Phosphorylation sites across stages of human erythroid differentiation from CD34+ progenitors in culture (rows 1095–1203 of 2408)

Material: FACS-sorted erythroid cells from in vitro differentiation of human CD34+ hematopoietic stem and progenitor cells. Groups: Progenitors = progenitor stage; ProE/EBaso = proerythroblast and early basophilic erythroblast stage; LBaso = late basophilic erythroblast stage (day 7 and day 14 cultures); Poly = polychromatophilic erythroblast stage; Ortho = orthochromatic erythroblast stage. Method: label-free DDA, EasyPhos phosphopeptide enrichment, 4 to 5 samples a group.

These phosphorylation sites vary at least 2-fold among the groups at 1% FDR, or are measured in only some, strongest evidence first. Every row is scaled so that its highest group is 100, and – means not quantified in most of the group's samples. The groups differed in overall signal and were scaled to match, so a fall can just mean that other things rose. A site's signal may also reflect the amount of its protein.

HTT S1199 – Huntingtin [P42858]: Progenitors = 80, ProE/EBaso = 70, LBaso = 100, Poly = 84, Ortho = 34
CABLES2 S105 – CDK5 and ABL1 enzyme substrate 2 [Q9BTV7]: Progenitors = 26, ProE/EBaso = 42, LBaso = 51, Poly = 83, Ortho = 100
PPP1R14A S128 – Protein phosphatase 1 regulatory subunit 14A [Q96A00]: Progenitors = 100, ProE/EBaso = 17, LBaso = –, Poly = –, Ortho = –
STAG2 T1109 – Cohesin subunit SA-2 [Q8N3U4]: Progenitors = 24, ProE/EBaso = 16, LBaso = 21, Poly = 28, Ortho = 100
RNF19A S631 – E3 ubiquitin-protein ligase RNF19A [Q9NV58]: Progenitors = 24, ProE/EBaso = 62, LBaso = 52, Poly = 34, Ortho = 100
GAPVD1 S902 – GTPase-activating protein and VPS9 domain-containing protein 1 [Q14C86]: Progenitors = 59, ProE/EBaso = 31, LBaso = 33, Poly = 37, Ortho = 100
TCOF1 T1358 – Treacle protein [Q13428]: Progenitors = 77, ProE/EBaso = 100, LBaso = 97, Poly = 96, Ortho = 26
NOP14 S96 – Nucleolar protein 14 [P78316]: Progenitors = 100, ProE/EBaso = 91, LBaso = 72, Poly = 30, Ortho = –
PSD4 S461 and/or S464 and/or S465 – PH and SEC7 domain-containing protein 4 [Q8NDX1]: Progenitors = 100, ProE/EBaso = 81, LBaso = 44, Poly = 39, Ortho = 18
SOS1 S1167 – Son of sevenless homolog 1 [Q07889]: Progenitors = 100, ProE/EBaso = –, LBaso = –, Poly = 61, Ortho = 15
UTP14A S407 – U3 small nucleolar RNA-associated protein 14 homolog A [Q9BVJ6]: Progenitors = 81, ProE/EBaso = 100, LBaso = 57, Poly = 43, Ortho = 21
PTK2B T842 – Protein-tyrosine kinase 2-beta [Q14289]: Progenitors = –, ProE/EBaso = –, LBaso = –, Poly = 16, Ortho = 100
PHLPP2 S1210 – PH domain leucine-rich repeat-containing protein phosphatase 2 [Q6ZVD8]: Progenitors = –, ProE/EBaso = –, LBaso = –, Poly = 18, Ortho = 100
ESCO2 S244 – N-acetyltransferase ESCO2 [Q56NI9]: Progenitors = 32, ProE/EBaso = 45, LBaso = 71, Poly = 100, Ortho = 40
ANKRD27 S962 – Ankyrin repeat domain-containing protein 27 [Q96NW4]: Progenitors = 100, ProE/EBaso = 31, LBaso = 18, Poly = –, Ortho = –
MAP3K1 S292 – Mitogen-activated protein kinase kinase kinase 1 [Q13233]: Progenitors = 100, ProE/EBaso = 50, LBaso = 45, Poly = 28, Ortho = 39
KCNH2 S871 – Voltage-gated inwardly rectifying potassium channel KCNH2 [Q12809]: Progenitors = 41, ProE/EBaso = 100, LBaso = 78, Poly = 41, Ortho = 18
JARID2 S98 – Protein Jumonji [Q92833]: Progenitors = 100, ProE/EBaso = 88, LBaso = 47, Poly = 23, Ortho = –
NDRG1 S330 – Protein NDRG1 [Q92597]: Progenitors = 100, ProE/EBaso = 18, LBaso = 16, Poly = 23, Ortho = 42
MIS18BP1 S172 – Mis18-binding protein 1 [Q6P0N0]: Progenitors = 20, ProE/EBaso = 19, LBaso = 54, Poly = 100, Ortho = –
SOX6 S399 – Transcription factor SOX-6 [P35712]: Progenitors = –, ProE/EBaso = –, LBaso = 17, Poly = 65, Ortho = 100
LARP1 S75 – La-related protein 1 [Q6PKG0]: Progenitors = 19, ProE/EBaso = 22, LBaso = 29, Poly = 50, Ortho = 100
EIF2S2 T111 – Eukaryotic translation initiation factor 2 subunit 2 [P20042]: Progenitors = 40, ProE/EBaso = 24, LBaso = 30, Poly = 46, Ortho = 100
ATAD2 S670 – ATPase family AAA domain-containing protein 2 [Q6PL18]: Progenitors = –, ProE/EBaso = 21, LBaso = 38, Poly = 53, Ortho = 100
DBF4 T535 – Protein DBF4 homolog A [Q9UBU7]: Progenitors = 14, ProE/EBaso = 58, LBaso = –, Poly = 100, Ortho = –
MGA S2910 – MAX gene-associated protein [Q8IWI9]: Progenitors = 98, ProE/EBaso = 100, LBaso = 53, Poly = 50, Ortho = 22
RBM34 S14 – RNA-binding protein 34 [P42696]: Progenitors = 100, ProE/EBaso = 60, LBaso = 49, Poly = 43, Ortho = 21
RABGAP1L S119 – Rab GTPase-activating protein 1-like [Q5R372]: Progenitors = 26, ProE/EBaso = 53, LBaso = 57, Poly = 60, Ortho = 100
TACC3 S317 – Transforming acidic coiled-coil-containing protein 3 [Q9Y6A5]: Progenitors = 33, ProE/EBaso = 51, LBaso = 71, Poly = 100, Ortho = 58
RB1CC1 S644 – RB1-inducible coiled-coil protein 1 [Q8TDY2]: Progenitors = –, ProE/EBaso = 23, LBaso = 24, Poly = 17, Ortho = 100
ZMYM3 S192 – Zinc finger MYM-type protein 3 [Q14202]: Progenitors = 100, ProE/EBaso = 42, LBaso = 26, Poly = 19, Ortho = –
SMARCC1 T398 – SWI/SNF complex subunit SMARCC1 [Q92922]: Progenitors = 98, ProE/EBaso = 100, LBaso = 90, Poly = 68, Ortho = 18
FCHSD2 S644 – F-BAR and double SH3 domains protein 2 [O94868]: Progenitors = 100, ProE/EBaso = 54, LBaso = 42, Poly = 25, Ortho = –
PRC1 T481 – Protein regulator of cytokinesis 1 [O43663]: Progenitors = 28, ProE/EBaso = 33, LBaso = 69, Poly = 100, Ortho = 24
AKAP13 S1932 – A-kinase anchor protein 13 [Q12802]: Progenitors = 57, ProE/EBaso = 26, LBaso = 19, Poly = 34, Ortho = 100
ARHGAP23 S351 – Rho GTPase-activating protein 23 [Q9P227]: Progenitors = –, ProE/EBaso = 27, LBaso = 91, Poly = 100, Ortho = 95
NIBAN2 S692 – Protein Niban 2 [Q96TA1]: Progenitors = 100, ProE/EBaso = 90, LBaso = 82, Poly = 48, Ortho = 16
LYL1 S36 – Protein lyl-1 [P12980]: Progenitors = 90, ProE/EBaso = 100, LBaso = 84, Poly = 70, Ortho = 30
MON2 T1187 – Protein MON2 homolog [Q7Z3U7]: Progenitors = 21, ProE/EBaso = 23, LBaso = 25, Poly = 38, Ortho = 100
REV1 S1088 – DNA repair protein REV1 [Q9UBZ9]: Progenitors = 78, ProE/EBaso = 100, LBaso = 91, Poly = 77, Ortho = 26
CENPU S136 – Centromere protein U [Q71F23]: Progenitors = 23, ProE/EBaso = 32, LBaso = 55, Poly = 80, Ortho = 100
GATAD2A S340 – Transcriptional repressor p66-alpha [Q86YP4]: Progenitors = 46, ProE/EBaso = 53, LBaso = 77, Poly = 100, Ortho = 25
ANLN S792 – Anillin [Q9NQW6]: Progenitors = 30, ProE/EBaso = 23, LBaso = 49, Poly = 100, Ortho = 61
MARCKSL1 S104 – MARCKS-related protein [P49006]: Progenitors = 100, ProE/EBaso = 43, LBaso = 32, Poly = 22, Ortho = 21
GTPBP1 S25 – GTP-binding protein 1 [O00178]: Progenitors = 16, ProE/EBaso = 28, LBaso = 38, Poly = 49, Ortho = 100
ZNF318 S89 and/or S91 – Zinc finger protein 318 [Q5VUA4]: Progenitors = 77, ProE/EBaso = 100, LBaso = 99, Poly = 75, Ortho = 29
RALBP1 S34 – RalA-binding protein 1 [Q15311]: Progenitors = 98, ProE/EBaso = 73, LBaso = 85, Poly = 100, Ortho = 22
MLLT3 S483 – Protein AF-9 [P42568]: Progenitors = 59, ProE/EBaso = 100, LBaso = 78, Poly = 41, Ortho = 31
CHAMP1 S507 – Chromosome alignment-maintaining phosphoprotein 1 [Q96JM3]: Progenitors = 67, ProE/EBaso = 90, LBaso = 100, Poly = 89, Ortho = 29
MDC1 S1086 – Mediator of DNA damage checkpoint protein 1 [Q14676]: Progenitors = 14, ProE/EBaso = 18, LBaso = –, Poly = 22, Ortho = 100
CAVIN2 S293 – Caveolae-associated protein 2 [O95810]: Progenitors = 100, ProE/EBaso = 47, LBaso = 28, Poly = 17, Ortho = –
KLF3 S250 – Krueppel-like factor 3 [P57682]: Progenitors = –, ProE/EBaso = 23, LBaso = 59, Poly = 80, Ortho = 100
ATL3 S535 – Atlastin-3 [Q6DD88]: Progenitors = 23, ProE/EBaso = 54, LBaso = 100, Poly = 97, Ortho = 53
CENPC S333 – Centromere protein C [Q03188]: Progenitors = –, ProE/EBaso = –, LBaso = 21, Poly = 38, Ortho = 100
NEDD4 S670 – E3 ubiquitin-protein ligase NEDD4 [P46934]: Progenitors = 100, ProE/EBaso = 47, LBaso = 27, Poly = 29, Ortho = 33
IRS2 S365 – Insulin receptor substrate 2 [Q9Y4H2]: Progenitors = 33, ProE/EBaso = 42, LBaso = 25, Poly = 24, Ortho = 100
CHAMP1 S632 – Chromosome alignment-maintaining phosphoprotein 1 [Q96JM3]: Progenitors = 100, ProE/EBaso = 87, LBaso = 74, Poly = 70, Ortho = 33
PUM2 S102 – Pumilio homolog 2 [Q8TB72]: Progenitors = 38, ProE/EBaso = 24, LBaso = 32, Poly = 51, Ortho = 100
KANK2 S375 – KN motif and ankyrin repeat domain-containing protein 2 [Q63ZY3]: Progenitors = 25, ProE/EBaso = 31, LBaso = 45, Poly = 71, Ortho = 100
FAM13A S856 – Protein FAM13A [O94988]: Progenitors = –, ProE/EBaso = 22, LBaso = 40, Poly = 50, Ortho = 100
SVIP S46 – Small VCP/p97-interacting protein [Q8NHG7]: Progenitors = 15, ProE/EBaso = 31, LBaso = 32, Poly = –, Ortho = 100
PABIR2 S58 – PABIR family member 2 [Q7Z309]: Progenitors = 24, ProE/EBaso = 39, LBaso = 61, Poly = 95, Ortho = 100
CEP57 S17 – Centrosomal protein of 57 kDa [Q86XR8]: Progenitors = 26, ProE/EBaso = 34, LBaso = 55, Poly = 100, Ortho = 55
MGA S607 – MAX gene-associated protein [Q8IWI9]: Progenitors = 63, ProE/EBaso = 78, LBaso = 98, Poly = 100, Ortho = 29
DDHD1 S727 – Phospholipase DDHD1 [Q8NEL9]: Progenitors = 29, ProE/EBaso = 54, LBaso = 58, Poly = 65, Ortho = 100
L3MBTL2 S689 – Lethal(3)malignant brain tumor-like protein 2 [Q969R5]: Progenitors = 83, ProE/EBaso = 100, LBaso = 79, Poly = 52, Ortho = 23
SPTA1 S992 – Spectrin alpha chain, erythrocytic 1 [P02549]: Progenitors = –, ProE/EBaso = 28, LBaso = 35, Poly = 44, Ortho = 100
MKI67 S1071 – Proliferation marker protein Ki-67 [P46013]: Progenitors = 34, ProE/EBaso = 44, LBaso = 73, Poly = 100, Ortho = 53
PAK2 T169 – Serine/threonine-protein kinase PAK 2 [Q13177]: Progenitors = 100, ProE/EBaso = 51, LBaso = 29, Poly = 28, Ortho = –
TOP2B S1400 – DNA topoisomerase 2-beta [Q02880]: Progenitors = 100, ProE/EBaso = 65, LBaso = 57, Poly = 41, Ortho = 25
SYNRG S580 – Synergin gamma [Q9UMZ2]: Progenitors = –, ProE/EBaso = 14, LBaso = –, Poly = –, Ortho = 100
CHAF1A S777 – Chromatin assembly factor 1 subunit A [Q13111]: Progenitors = –, ProE/EBaso = 100, LBaso = 75, Poly = 46, Ortho = 16
UNG S64 – Uracil-DNA glycosylase [P13051]: Progenitors = 100, ProE/EBaso = 64, LBaso = 24, Poly = –, Ortho = –
EHBP1 S1058 – EH domain-binding protein 1 [Q8NDI1]: Progenitors = 100, ProE/EBaso = 80, LBaso = 58, Poly = 71, Ortho = 31
SAP130 S465 – Histone deacetylase complex subunit SAP130 [Q9H0E3]: Progenitors = 43, ProE/EBaso = 24, LBaso = 36, Poly = 46, Ortho = 100
C2CD2L T672 – Phospholipid transfer protein C2CD2L [O14523]: Progenitors = –, ProE/EBaso = 17, LBaso = –, Poly = 26, Ortho = 100
PSIP1 S514 – PC4 and SFRS1-interacting protein [O75475]: Progenitors = 24, ProE/EBaso = 18, LBaso = 27, Poly = 45, Ortho = 100
CENPH T68 – Centromere protein H [Q9H3R5]: Progenitors = –, ProE/EBaso = 22, LBaso = 34, Poly = 90, Ortho = 100
ARHGAP23 S677 – Rho GTPase-activating protein 23 [Q9P227]: Progenitors = 24, ProE/EBaso = 49, LBaso = 100, Poly = –, Ortho = –
NFKB1 S907 – Nuclear factor NF-kappa-B p105 subunit [P19838]: Progenitors = 97, ProE/EBaso = 100, LBaso = 91, Poly = 60, Ortho = 29
ABLIM1 S431 – Actin-binding LIM protein 1 [O14639]: Progenitors = 82, ProE/EBaso = 21, LBaso = –, Poly = 19, Ortho = 100
KIF4A T799 – Chromosome-associated kinesin KIF4A [O95239]: Progenitors = 18, ProE/EBaso = 19, LBaso = 31, Poly = 100, Ortho = 70
ATAT1 S276 – Alpha-tubulin N-acetyltransferase 1 [Q5SQI0]: Progenitors = 98, ProE/EBaso = 100, LBaso = 86, Poly = 67, Ortho = 31
ATF2 T69 – Cyclic AMP-dependent transcription factor ATF-2 [P15336]: Progenitors = 100, ProE/EBaso = 48, LBaso = 37, Poly = 43, Ortho = 40
AEBP2 S141 – Zinc finger protein AEBP2 [Q6ZN18]: Progenitors = 100, ProE/EBaso = 64, LBaso = 50, Poly = 30, Ortho = 35
CPEB4 S255 – Cytoplasmic polyadenylation element-binding protein 4 [Q17RY0]: Progenitors = –, ProE/EBaso = –, LBaso = 16, Poly = –, Ortho = 100
SMC4 S41 – Structural maintenance of chromosomes protein 4 [Q9NTJ3]: Progenitors = 34, ProE/EBaso = 36, LBaso = 45, Poly = 57, Ortho = 100
KHNYN S10 – Protein KHNYN [O15037]: Progenitors = 31, ProE/EBaso = 33, LBaso = 41, Poly = 47, Ortho = 100
STK10 S454 – Serine/threonine-protein kinase 10 [O94804]: Progenitors = 100, ProE/EBaso = 23, LBaso = 25, Poly = 50, Ortho = 97
CDK13 T1058 – Cyclin-dependent kinase 13 [Q14004]: Progenitors = 18, ProE/EBaso = 31, LBaso = 33, Poly = 62, Ortho = 100
CEP170/CEP170P1 S1529 – Centrosomal protein of 170 kDa [Q5SW79]: Progenitors = 100, ProE/EBaso = 95, LBaso = 51, Poly = 68, Ortho = 15
NCOA3 S728 – Nuclear receptor coactivator 3 [Q9Y6Q9]: Progenitors = 100, ProE/EBaso = 90, LBaso = 78, Poly = 55, Ortho = 30
CDC27 S369 – Cell division cycle protein 27 homolog [P30260]: Progenitors = 17, ProE/EBaso = 42, LBaso = 56, Poly = 100, Ortho = 50
AKT1S1 S212 – Proline-rich AKT1 substrate 1 [Q96B36]: Progenitors = 30, ProE/EBaso = 48, LBaso = 53, Poly = 53, Ortho = 100
MARK3 T536 – MAP/microtubule affinity-regulating kinase 3 [P27448]: Progenitors = –, ProE/EBaso = 20, LBaso = 19, Poly = –, Ortho = 100
MACIR S25 – Macrophage immunometabolism regulator [Q96GV9]: Progenitors = 31, ProE/EBaso = 33, LBaso = 71, Poly = 100, Ortho = 36
MSN S576 – Moesin [P26038]: Progenitors = 100, ProE/EBaso = 32, LBaso = 25, Poly = 33, Ortho = 59
MEF2C S228 – Myocyte-specific enhancer factor 2C [Q06413]: Progenitors = 100, ProE/EBaso = 16, LBaso = –, Poly = –, Ortho = –
SEC62 T158 – Translocation protein SEC62 [Q99442]: Progenitors = 28, ProE/EBaso = 27, LBaso = 36, Poly = 56, Ortho = 100
PGRMC1 S181 – Membrane-associated progesterone receptor component 1 [O00264]: Progenitors = 100, ProE/EBaso = 65, LBaso = 56, Poly = 38, Ortho = 39
S1PR4 S383 – Sphingosine 1-phosphate receptor 4 [O95977]: Progenitors = 99, ProE/EBaso = 100, LBaso = 56, Poly = 30, Ortho = 17
OFD1 S669 – Centriole and centriolar satellite protein OFD1 [O75665]: Progenitors = 55, ProE/EBaso = 100, LBaso = 91, Poly = 87, Ortho = 35
PDS5B S1166 – Sister chromatid cohesion protein PDS5 homolog B [Q9NTI5]: Progenitors = 100, ProE/EBaso = 82, LBaso = 47, Poly = 37, Ortho = 29
TUBA1C/TUBA1B T334 – Tubulin alpha-1C chain [Q9BQE3]: Progenitors = 20, ProE/EBaso = 18, LBaso = 19, Poly = 28, Ortho = 100
MEF2C S240 – Myocyte-specific enhancer factor 2C [Q06413]: Progenitors = 100, ProE/EBaso = 23, LBaso = –, Poly = –, Ortho = –
MARF1 S1093 – Meiosis regulator and mRNA stability factor 1 [Q9Y4F3]: Progenitors = 31, ProE/EBaso = 33, LBaso = 33, Poly = 37, Ortho = 100
KLF16 S99 – Krueppel-like factor 16 [Q9BXK1]: Progenitors = 100, ProE/EBaso = 92, LBaso = 71, Poly = 67, Ortho = 25
ATRX S706 – Transcriptional regulator ATRX [P46100]: Progenitors = 30, ProE/EBaso = 27, LBaso = 30, Poly = 54, Ortho = 100
FAM117A S213 – Protein FAM117A [Q9C073]: Progenitors = 29, ProE/EBaso = 31, LBaso = 58, Poly = 79, Ortho = 100